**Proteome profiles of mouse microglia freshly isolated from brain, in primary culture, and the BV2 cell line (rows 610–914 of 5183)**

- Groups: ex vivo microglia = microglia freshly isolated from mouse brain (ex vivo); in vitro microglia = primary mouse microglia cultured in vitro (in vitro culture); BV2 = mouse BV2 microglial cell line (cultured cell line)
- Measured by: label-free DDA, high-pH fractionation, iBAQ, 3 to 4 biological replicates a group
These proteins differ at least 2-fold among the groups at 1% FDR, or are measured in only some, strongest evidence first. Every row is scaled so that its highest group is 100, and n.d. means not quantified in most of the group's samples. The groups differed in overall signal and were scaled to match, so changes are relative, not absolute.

| Symbol | Protein | ex vivo microglia | in vitro microglia | BV2 |
| --- | --- | --- | --- | --- |
| Brd8 | Bromodomain-containing protein 8 | 100 | 3 | 15 |
| Ptcd2 | Pentatricopeptide repeat-containing protein 2, mitochondrial | 7 | 3 | 100 |
| Echdc3 | Enoyl-CoA hydratase domain-containing protein 3, mitochondrial | 2 | 3 | 100 |
| Bptf | Bromodomain PHD finger transcription factor | 100 | 7 | 6 |
| Mrps21 | Small ribosomal subunit protein bS21m | 11 | 4 | 100 |
| Rabepk | Rab9 effector protein with kelch motifs | 3 | 18 | 100 |
| Osbpl8 | Oxysterol-binding protein-related protein 8 | 9 | 61 | 100 |
| Nol10 | Nucleolar protein 10 | 33 | 4 | 100 |
| Dnajc9 | DnaJ homolog subfamily C member 9 | 100 | 6 | 54 |
| Tle3 | Transducin-like enhancer protein 3 | 100 | 6 | 7 |
| Tjap1 | Tight junction-associated protein 1 | 3 | 100 | 13 |
| Tbrg4 | FAST kinase domain-containing protein 4 | 3 | 29 | 100 |
| Zmym2 | Zinc finger MYM-type protein 2 | 100 | 6 | 11 |
| Pex26 | Peroxisome assembly protein 26 | 2 | n.d. | 100 |
| Apoe | Apolipoprotein E | 10 | 100 | 32 |
| Sqstm1 | Sequestosome-1 | 8 | 100 | 64 |
| Lamtor1 | Ragulator complex protein LAMTOR1 | 60 | 100 | 7 |
| Arid1b | AT-rich interactive domain-containing protein 1B | 100 | 20 | 5 |
| Hmgb1 | High mobility group protein B1 | 100 | 17 | 7 |
| Q91V76 | Ester hydrolase C11orf54 homolog | 100 | 42 | 10 |
| Esd | S-formylglutathione hydrolase | 11 | 100 | 30 |
| Mettl14 | N(6)-adenosine-methyltransferase non-catalytic subunit METTL14 | 100 | 11 | 5 |
| Dgkh | Diacylglycerol kinase eta | 1 | 18 | 100 |
| Tlr9 | Toll-like receptor 9 | 100 | 14 | 4 |
| Anp32a | Acidic leucine-rich nuclear phosphoprotein 32 family member A | 100 | 12 | 10 |
| Txnrd1 | Thioredoxin reductase 1, cytoplasmic | 9 | 100 | 64 |
| Nes | Nestin | 3 | 100 | n.d. |
| Gpatch8 | G patch domain-containing protein 8 | 100 | 4 | 20 |
| Enpp2 | Autotaxin | 100 | 37 | 2 |
| Mgll | Monoglyceride lipase | 100 | 11 | 2 |
| Slc43a2 | Large neutral amino acids transporter small subunit 4 | 2 | 100 | 12 |
| Ttc27 | Tetratricopeptide repeat protein 27 | 2 | 2 | 100 |
| C1qc | Complement C1q subcomponent subunit C | 94 | 100 | 8 |
| Tanc2 | Protein TANC2 | 100 | 57 | 4 |
| Gbp7 | Guanylate-binding protein 7 | 100 | 51 | 4 |
| Ubr7 | Putative E3 ubiquitin-protein ligase UBR7 | 42 | 7 | 100 |
| Rtp4 | Receptor-transporting protein 4 | n.d. | 100 | 2 |
| Taf4 | TATA-box binding protein associated factor 4 | 100 | 12 | 5 |
| Akap12 | A-kinase anchor protein 12 | 5 | 100 | n.d. |
| Decr2 | Peroxisomal 2,4-dienoyl-CoA reductase [(3E)-enoyl-CoA-producing] | 5 | 26 | 100 |
| Dhrs13 | Dehydrogenase/reductase SDR family member 13 | 3 | 4 | 100 |
| Polr1b | DNA-directed RNA polymerase I subunit RPA2 | 44 | 6 | 100 |
| Aff4 | AF4/FMR2 family member 4 | 100 | 4 | 5 |
| Ctc1 | CST complex subunit CTC1 | 100 | 8 | 44 |
| Litaf | Lipopolysaccharide-induced tumor necrosis factor-alpha factor homolog | 2 | 100 | 2 |
| Pcna | Proliferating cell nuclear antigen | 11 | 16 | 100 |
| Mlx | Max-like protein X | 100 | 31 | 4 |
| Nop14 | Nucleolar protein 14 | 36 | 5 | 100 |
| Zscan26 | Zinc finger and SCAN domain-containing protein 26 | 100 | 7 | 2 |
| Fbh1 | F-box DNA helicase 1 | 17 | 100 | 3 |
| Utp25 | U3 small nucleolar RNA-associated protein 25 homolog | 55 | 5 | 100 |
| Q5XFZ0 | UPF0711 protein C18orf21 homolog | 100 | 5 | 56 |
| Zeb2 | Zinc finger E-box-binding homeobox 2 | 100 | 16 | 8 |
| Chchd4 | Mitochondrial intermembrane space import and assembly protein 40 | 7 | 6 | 100 |
| Ero1a | ERO1-like protein alpha | 10 | 100 | 72 |
| Phc3 | Polyhomeotic-like protein 3 | 100 | n.d. | 3 |
| Slc37a2 | Glucose-6-phosphate exchanger SLC37A2 | 9 | 100 | 44 |
| Tgfbr2 | TGF-beta receptor type-2 | 100 | 44 | 3 |
| Actn1 | Alpha-actinin-1 | 8 | 100 | 27 |
| Tst | Thiosulfate sulfurtransferase | 100 | 7 | 49 |
| Arhgef11 | Rho guanine nucleotide exchange factor 11 | 5 | 33 | 100 |
| Phf2 | Lysine-specific demethylase PHF2 | 100 | 14 | 3 |
| Ncbp3 | Nuclear cap-binding protein subunit 3 | 100 | 13 | 9 |
| Kpna3 | Importin subunit alpha-4 | 100 | 18 | 11 |
| Acy1 | Aminoacylase-1 | 40 | 7 | 100 |
| Taf6 | Transcription initiation factor TFIID subunit 6 | 100 | 5 | 8 |
| Wfs1 | Wolframin | 3 | 26 | 100 |
| Rreb1 | Ras-responsive element-binding protein 1 | 100 | 5 | 10 |
| Zng1 | Zinc-regulated GTPase metalloprotein activator 1 | 2 | 4 | 100 |
| Oxnad1 | Oxidoreductase NAD-binding domain-containing protein 1 | 20 | 3 | 100 |
| Tmem205 | Transmembrane protein 205 | 5 | 75 | 100 |
| Pbx2 | Pre-B-cell leukemia transcription factor 2 | 100 | 5 | 11 |
| Epg5 | Ectopic P granules protein 5 homolog | 2 | 11 | 100 |
| Tpm1 | Tropomyosin alpha-1 chain | 14 | 100 | 5 |
| Atp6v1h | V-type proton ATPase subunit H | 10 | 76 | 100 |
| Q80WR5 | UPF0688 protein C1orf174 homolog | 100 | 5 | 11 |
| Cpne2 | Copine-2 | 5 | 100 | 61 |
| Brd9 | Bromodomain-containing protein 9 | 100 | 7 | 6 |
| Kmt2c | Histone-lysine N-methyltransferase 2C | 100 | n.d. | 3 |
| Ctps1 | CTP synthase 1 | 6 | 56 | 100 |
| Fli1 | Friend leukemia integration 1 transcription factor | 100 | 13 | 7 |
| Pdp2 | [Pyruvate dehydrogenase [acetyl-transferring]]-phosphatase 2, mitochondrial | 6 | 5 | 100 |
| Mcm3ap | Germinal-center associated nuclear protein | 100 | 7 | 30 |
| Zc3h3 | Zinc finger CCCH domain-containing protein 3 | 100 | 4 | 11 |
| Pls3 | Plastin-3 | 9 | 100 | 61 |
| Chd7 | Chromodomain-helicase-DNA-binding protein 7 | 100 | 4 | 13 |
| Frmd4b | FERM domain-containing protein 4B | 100 | 9 | 4 |
| Nefm | Neurofilament medium polypeptide | 100 | n.d. | 3 |
| Gyg1 | Glycogenin-1 | 47 | 100 | 6 |
| P10404 | MLV-related proviral Env polyprotein | 3 | 75 | 100 |
| Nln | Neurolysin, mitochondrial | 11 | 58 | 100 |
| Dhrs3 | Short-chain dehydrogenase/reductase 3 | 25 | 100 | 4 |
| Hsd17b7 | 3-keto-steroid reductase/17-beta-hydroxysteroid dehydrogenase 7 | 3 | 63 | 100 |
| Grpel2 | GrpE protein homolog 2, mitochondrial | 2 | n.d. | 100 |
| Snrpa | U1 small nuclear ribonucleoprotein A | 100 | 22 | 9 |
| Fus | RNA-binding protein FUS | 100 | 9 | 14 |
| Soat1 | Sterol O-acyltransferase 1 | 5 | 40 | 100 |
| Clip2 | CAP-Gly domain-containing linker protein 2 | 91 | 100 | 10 |
| Vps13c | Intermembrane lipid transfer protein VPS13C | 10 | 65 | 100 |
| Shmt2 | Serine hydroxymethyltransferase, mitochondrial | 9 | 17 | 100 |
| Alpl | Alkaline phosphatase, tissue-nonspecific isozyme | 5 | n.d. | 100 |
| Ctss | Cathepsin S | 46 | 100 | 12 |
| Rab3il1 | Guanine nucleotide exchange factor for Rab-3A | 100 | 81 | 10 |
| Cnnm2 | Metal transporter CNNM2 | 100 | 14 | 2 |
| Ing1 | Inhibitor of growth protein 1 | 100 | n.d. | 4 |
| Rab2b | Ras-related protein Rab-2B | 100 | 47 | 5 |
| Wdr75 | WD repeat-containing protein 75 | 26 | 7 | 100 |
| Ddx50 | ATP-dependent RNA helicase DDX50 | 100 | 7 | 51 |
| Bud13 | BUD13 homolog | 100 | 4 | 43 |
| Slc30a1 | Proton-coupled zinc antiporter SLC30A1 | 2 | 36 | 100 |
| Sec14l1 | SEC14-like protein 1 | 5 | 100 | 44 |
| Slc1a3 | Excitatory amino acid transporter 1 | 100 | 3 | n.d. |
| Kmt2e | Inactive histone-lysine N-methyltransferase 2E | 100 | n.d. | 3 |
| Cbll1 | E3 ubiquitin-protein ligase Hakai | 100 | 10 | 6 |
| Gvin1 | Interferon-induced very large GTPase 1 | 13 | 100 | 9 |
| Rictor | Rapamycin-insensitive companion of mTOR | 2 | 53 | 100 |
| Gls | Glutaminase kidney isoform, mitochondrial | 12 | 100 | 98 |
| Spats2 | Spermatogenesis-associated serine-rich protein 2 | 3 | 21 | 100 |
| Bloc1s5 | Biogenesis of lysosome-related organelles complex 1 subunit 5 | 6 | 15 | 100 |
| Irf2 | Interferon regulatory factor 2 | 100 | 4 | 6 |
| C3 | Complement C3 | n.d. | <1 | 100 |
| Morf4l1 | Mortality factor 4-like protein 1 | 100 | 19 | 7 |
| Ctsa | Lysosomal protective protein | 11 | 100 | 44 |
| Q3TQI7 | Splicing factor C9orf78 homolog | 100 | 8 | 20 |
| Ltv1 | Protein LTV1 homolog | 2 | 9 | 100 |
| Hmgb3 | High mobility group protein B3 | 10 | 2 | 100 |
| H2bc18 | Histone H2B type 2-B | 100 | 49 | 7 |
| Tubb2a | Tubulin beta-2A chain | 100 | 33 | 7 |
| Dag1 | Dystroglycan 1 | 6 | 100 | 2 |
| Hook2 | Protein Hook homolog 2 | 3 | 36 | 100 |
| P2rx4 | P2X purinoceptor 4 | 9 | 100 | 13 |
| Arnt | Aryl hydrocarbon receptor nuclear translocator | 100 | 5 | 30 |
| Znf385a | Zinc finger protein 385A | 100 | 12 | 11 |
| Prr14 | Proline-rich protein 14 | 100 | 5 | 24 |
| Mafb | Transcription factor MafB | 100 | 17 | 6 |
| Nr1h2 | Oxysterols receptor LXR-beta | 100 | 14 | 4 |
| Cdh2 | Cadherin-2 | 4 | 100 | n.d. |
| Myh14 | Myosin-14 | 19 | 100 | 8 |
| Parp2 | Poly [ADP-ribose] polymerase 2 | 100 | 9 | 26 |
| B4galt7 | Beta-1,4-galactosyltransferase 7 | 5 | 100 | 61 |
| Map3k20 | Mitogen-activated protein kinase kinase kinase 20 | 6 | 21 | 100 |
| Pola1 | DNA polymerase alpha catalytic subunit | 3 | n.d. | 100 |
| Gpr155 | Lysosomal cholesterol signaling protein | 100 | 45 | 2 |
| Inpp5k | Inositol polyphosphate 5-phosphatase K | 57 | 100 | 5 |
| Mbd3 | Methyl-CpG-binding domain protein 3 | 100 | 5 | 48 |
| Bbx | HMG box transcription factor BBX | 100 | 3 | 10 |
| Cd74 | H-2 class II histocompatibility antigen gamma chain | 7 | 100 | 87 |
| Srbd1 | S1 RNA-binding domain-containing protein 1 | 100 | 6 | 22 |
| Ndrg1 | Protein NDRG1 | 21 | 7 | 100 |
| Fyb1 | FYN-binding protein 1 | 23 | 100 | 9 |
| Plekho2 | Pleckstrin homology domain-containing family O member 2 | 10 | 100 | 41 |
| Sirpa | Tyrosine-protein phosphatase non-receptor type substrate 1 | 10 | 100 | 42 |
| Ppard | Peroxisome proliferator-activated receptor delta | 2 | 100 | 8 |
| Cacybp | Calcyclin-binding protein | 12 | 36 | 100 |
| Crybb1 | Beta-crystallin B1 | 100 | 4 | n.d. |
| Asrgl1 | Isoaspartyl peptidase/L-asparaginase | 100 | 8 | 51 |
| Sgsh | Heparan N-sulfatase | 49 | 100 | 4 |
| Radx | RPA-related protein RADX | 3 | n.d. | 100 |
| Tor1aip1 | Torsin-1A-interacting protein 1 | 100 | 53 | 10 |
| Dbn1 | Drebrin | 5 | 100 | n.d. |
| Piezo1 | Piezo-type mechanosensitive ion channel component 1 | 2 | 44 | 100 |
| Glipr2 | Golgi-associated plant pathogenesis-related protein 1 | 5 | 66 | 100 |
| Rap2a | Ras-related protein Rap-2a | 17 | 100 | 5 |
| Ampd2 | AMP deaminase 2 | 6 | 24 | 100 |
| Glyr1 | Cytokine-like nuclear factor N-PAC | 100 | 21 | 10 |
| Atpaf2 | ATP synthase mitochondrial F1 complex assembly factor 2 | 4 | 14 | 100 |
| Actn4 | Alpha-actinin-4 | 11 | 100 | 34 |
| Gna13 | Guanine nucleotide-binding protein subunit alpha-13 | 45 | 100 | 11 |
| Mrps18a | Large ribosomal subunit protein mL66 | 5 | 12 | 100 |
| Pbdc1 | Protein PBDC1 | 12 | 14 | 100 |
| Plekhm2 | Pleckstrin homology domain-containing family M member 2 | 2 | 100 | 41 |
| Pkm | Pyruvate kinase PKM | 14 | 100 | 30 |
| Rnf169 | E3 ubiquitin-protein ligase RNF169 | 100 | n.d. | 5 |
| Ahdc1 | Transcription factor Gibbin | 100 | 4 | n.d. |
| Mtcl2 | Microtubule cross-linking factor 2 | 100 | 19 | 8 |
| Pdlim1 | PDZ and LIM domain protein 1 | 6 | 100 | 10 |
| Arl6ip6 | ADP-ribosylation factor-like protein 6-interacting protein 6 | 100 | 7 | 18 |
| Smarcc2 | SWI/SNF complex subunit SMARCC2 | 100 | 29 | 10 |
| Setd2 | Histone-lysine N-methyltransferase SETD2 | 100 | 10 | 8 |
| Ahnak2 |  | n.d. | 4 | 100 |
| Ezh2 | Histone-lysine N-methyltransferase EZH2 | 3 | n.d. | 100 |
| Hnrnpd | Heterogeneous nuclear ribonucleoprotein D0 | 100 | 25 | 12 |
| Raly | RNA-binding protein Raly | 100 | 29 | 11 |
| Gemin5 | Gem-associated protein 5 | 7 | 16 | 100 |
| Znf207 | BUB3-interacting and GLEBS motif-containing protein ZNF207 | 100 | 19 | 12 |
| Pde2a | cGMP-dependent 3',5'-cyclic phosphodiesterase | 100 | 10 | 7 |
| Mif | Macrophage migration inhibitory factor | 16 | 11 | 100 |
| Ncapd3 | Condensin-2 complex subunit D3 | 2 | n.d. | 100 |
| Parvb | Beta-parvin | 6 | 100 | 33 |
| Adhfe1 | Hydroxyacid-oxoacid transhydrogenase, mitochondrial | 4 | n.d. | 100 |
| Tti2 | TELO2-interacting protein 2 | 2 | 9 | 100 |
| Pi4k2a | Phosphatidylinositol 4-kinase type 2-alpha | 8 | 100 | 48 |
| Zgpat | Zinc finger CCCH-type with G patch domain-containing protein | 100 | 6 | 33 |
| Ftsj3 | pre-rRNA 2'-O-ribose RNA methyltransferase FTSJ3 | 36 | 9 | 100 |
| Gfpt1 | Glutamine--fructose-6-phosphate aminotransferase [isomerizing] 1 | 12 | 66 | 100 |
| Nedd4 | E3 ubiquitin-protein ligase NEDD4 | 8 | 100 | 80 |
| Sphk2 | Sphingosine kinase 2 | 9 | 100 | 43 |
| Rxfp1 | Relaxin receptor 1 | 1 | 100 | 22 |
| Asxl2 | Putative Polycomb group protein ASXL2 | 100 | 6 | 5 |
| Mier1 | Mesoderm induction early response protein 1 | 100 | 20 | 8 |
| Uck1 | Uridine-cytidine kinase 1 | 100 | 36 | 7 |
| Smc1a | Structural maintenance of chromosomes protein 1A | 100 | 14 | 12 |
| Uimc1 | BRCA1-A complex subunit RAP80 | 100 | 6 | 12 |
| Arfip2 | Arfaptin-2 | 6 | 35 | 100 |
| Degs1 | Sphingolipid delta(4)-desaturase DES1 | 8 | 75 | 100 |
| Myl12a | Myosin, light chain 12A, regulatory, non-sarcomeric | 25 | 100 | 11 |
| Gale | UDP-glucose 4-epimerase | 9 | 58 | 100 |
| Kdm1b | Lysine-specific histone demethylase 1B | 100 | 2 | 44 |
| Nipbl | Nipped-B-like protein | 100 | 9 | 11 |
| Ctsf | Cathepsin F | 100 | 10 | 10 |
| Gclm | Glutamate--cysteine ligase regulatory subunit | 5 | 100 | 19 |
| Unk | RING finger protein unkempt homolog | 100 | 36 | 9 |
| Rbmx | RNA-binding motif protein, X chromosome | 100 | 14 | 4 |
| Scpep1 | Retinoid-inducible serine carboxypeptidase | 5 | 93 | 100 |
| Ak4 | Adenylate kinase 4, mitochondrial | 8 | 4 | 100 |
| Akr1b10 | aldose reductase | 100 | 49 | 12 |
| Cert1 | Ceramide transfer protein | 10 | 64 | 100 |
| Rplp1 | Large ribosomal subunit protein P1 | 5 | 13 | 100 |
| Capn1 | Calpain-1 catalytic subunit | 11 | 100 | 56 |
| Hsph1 | Heat shock protein 105 kDa | 12 | 25 | 100 |
| Anxa5 | Annexin A5 | 14 | 100 | 18 |
| Nrde2 | Nuclear exosome regulator NRDE2 | 100 | 5 | 33 |
| Ehd1 | EH domain-containing protein 1 | 7 | 100 | 51 |
| Irf2bp1 | Interferon regulatory factor 2-binding protein 1 | 100 | 9 | 21 |
| Nudt16 | U8 snoRNA-decapping enzyme | 100 | 26 | 9 |
| Col2a1 | Collagen alpha-1(II) chain | n.d. | 100 | 4 |
| Dcps | m7GpppX diphosphatase | 100 | 12 | 11 |
| Mapre3 | Microtubule-associated protein RP/EB family member 3 | 85 | 100 | 4 |
| Chd8 | Chromodomain-helicase-DNA-binding protein 8 | 100 | 8 | 14 |
| Golm1 | Golgi membrane protein 1 | 100 | 20 | 12 |
| Msl1 | Male-specific lethal 1 homolog | 100 | 6 | n.d. |
| Tbc1d25 | TBC1 domain family member 25 | 3 | 5 | 100 |
| Nfyc | Nuclear transcription factor Y subunit gamma | 100 | 6 | 8 |
| Rrp1b | Ribosomal RNA processing protein 1 homolog B | 68 | 7 | 100 |
| Atg7 | Ubiquitin-like modifier-activating enzyme ATG7 | 13 | 100 | 92 |
| Mrpl10 | Large ribosomal subunit protein uL10m | 3 | 18 | 100 |
| Znf622 | Cytoplasmic 60S subunit biogenesis factor ZNF622 | 10 | 33 | 100 |
| Atp5pf | ATP synthase peripheral stalk subunit F6, mitochondrial | 4 | 2 | 100 |
| Slfn5 | Schlafen family member 5 | 6 | 100 | n.d. |
| Urb2 | URB2 ribosome biogenesis 2 homolog (S. cerevisiae) | 49 | 4 | 100 |
| Dock4 | Dedicator of cytokinesis protein 4 | 100 | 75 | 9 |
| Afg3l1 | Mitochondrial inner membrane m-AAA protease component AFG3L1 | 3 | 9 | 100 |
| Diaph2 | Protein diaphanous homolog 2 | 66 | 100 | 11 |
| Arhgef12 | Rho guanine nucleotide exchange factor 12 | 62 | 100 | 6 |
| Srsf3 | Serine/arginine-rich splicing factor 3 | 100 | 18 | 12 |
| Atg2a | Autophagy-related protein 2 homolog A | 3 | 41 | 100 |
| Trim24 | Transcription intermediary factor 1-alpha | 100 | 2 | 3 |
| Utp3 | Something about silencing protein 10 | 50 | 4 | 100 |
| Slc27a1 | Long-chain fatty acid transport protein 1 | 60 | 100 | 7 |
| Peds1 | Plasmanylethanolamine desaturase 1 | 7 | 40 | 100 |
| Mrps9 | Small ribosomal subunit protein uS9m | 8 | 21 | 100 |
| Havcr2 | Hepatitis A virus cellular receptor 2 homolog | n.d. | 100 | 6 |
| Alkbh7 | Alpha-ketoglutarate-dependent dioxygenase alkB homolog 7, mitochondrial | 4 | 14 | 100 |
| Zc3h4 | Zinc finger CCCH domain-containing protein 4 | 100 | 13 | 7 |
| Mtarc2 | Mitochondrial amidoxime reducing component 2 | 100 | 41 | 12 |
| Arid4b | AT-rich interactive domain-containing protein 4B | 100 | 9 | 6 |
| Atp6v1a | V-type proton ATPase catalytic subunit A | 14 | 100 | 87 |
| Myh9 | Myosin-9 | 36 | 100 | 15 |
| Limd2 | LIM domain-containing protein 2 | 100 | 31 | 10 |
| Pirb | Paired immunoglobulin-like receptor B | n.d. | 100 | 4 |
| Atm | Serine-protein kinase ATM | 100 | 4 | 61 |
| Crtc3 | CREB-regulated transcription coactivator 3 | 100 | 35 | 6 |
| Hmga1 | High mobility group protein HMG-I/HMG-Y | 100 | 23 | 12 |
| Cep250 | Centrosome-associated protein CEP250 | 100 | 3 | 6 |
| Rras | Ras-related protein R-Ras | 33 | 100 | 10 |
| Ubxn7 | UBX domain-containing protein 7 | 100 | 8 | 20 |
| Rbm6 | RNA binding motif protein 6 | 100 | 8 | 13 |
| Clasp2 | CLIP-associating protein 2 | 100 | 39 | 12 |
| Lemd3 | Inner nuclear membrane protein Man1 | 100 | 21 | 10 |
| Zmynd8 | Zinc finger, MYND-type containing 8 | 100 | 9 | 20 |
| Utp20 | Small subunit processome component 20 homolog | 63 | 8 | 100 |
| Poc5 | Centrosomal protein POC5 | 100 | 6 | 46 |
| Ak2 | Adenylate kinase 2, mitochondrial | 11 | 15 | 100 |
| Orai1 | Calcium release-activated calcium channel protein 1 | 7 | 100 | 6 |
| Slk | STE20-like serine/threonine-protein kinase | 12 | 39 | 100 |
| Gatad2b | Transcriptional repressor p66-beta | 100 | 12 | 19 |
| Lrrc25 | Leucine-rich repeat-containing protein 25 | 6 | 40 | 100 |
| Fam114a1 | Protein Noxp20 | 4 | 100 | 7 |
| Tecpr1 | Tectonin beta-propeller repeat-containing protein 1 | 7 | 21 | 100 |
| Gnl3l | Guanine nucleotide-binding protein-like 3-like protein | 98 | 6 | 100 |
| Mbnl2 | Muscleblind-like protein 2 | 100 | 22 | 10 |
| Ptms | Parathymosin | 100 | 21 | 8 |
| Cyth4 | Cytohesin-4 | 100 | 49 | 9 |
| Gmpr2 | GMP reductase 2 | 100 | 40 | 12 |
| Sfpq | Splicing factor, proline- and glutamine-rich | 100 | 20 | 12 |
| Nbn | Nibrin | 100 | 5 | 24 |
| Stag2 | Cohesin subunit SA-2 | 100 | 13 | 12 |
| Pakap | PALM2-AKAP2 fusion protein | 13 | 100 | 3 |
| Htra1 | Serine protease HTRA1 | 3 | 100 | n.d. |
| Fbxo11 | F-box only protein 11 | 100 | 4 | 4 |
| Pik3cg | Phosphatidylinositol 4,5-bisphosphate 3-kinase catalytic subunit gamma isoform | 100 | 57 | 10 |
| Zdhhc5 | Palmitoyltransferase ZDHHC5 | 4 | 48 | 100 |
| Stom | Stomatin | 10 | 100 | 75 |
| Scarb2 | Lysosome membrane protein 2 | 48 | 100 | 9 |
| Mtpn | Myotrophin | 100 | 5 | 81 |
| D8Ertd738e | Leydig cell tumor 10 kDa protein homolog | 100 | 9 | 6 |
| Rbmxl1 | RNA binding motif protein, X-linked-like-1 | 100 | 13 | 13 |
| Psmb9 | Proteasome subunit beta type-9 | 100 | 54 | 10 |
| Pmpca | Mitochondrial-processing peptidase subunit alpha | 10 | 22 | 100 |
| Cd300a | CMRF35-like molecule 8 | 9 | 78 | 100 |
| Ankrd44 | Serine/threonine-protein phosphatase 6 regulatory ankyrin repeat subunit B | 96 | 100 | 14 |
| Cnn3 | Calponin-3 | 9 | 100 | 69 |
| Igfbp3 | Insulin-like growth factor-binding protein 3 | 4 | 100 | 3 |
| Hsd17b11 | Estradiol 17-beta-dehydrogenase 11 | 97 | 100 | 13 |
| Ttc38 | Tetratricopeptide repeat protein 38 | 100 | 10 | 19 |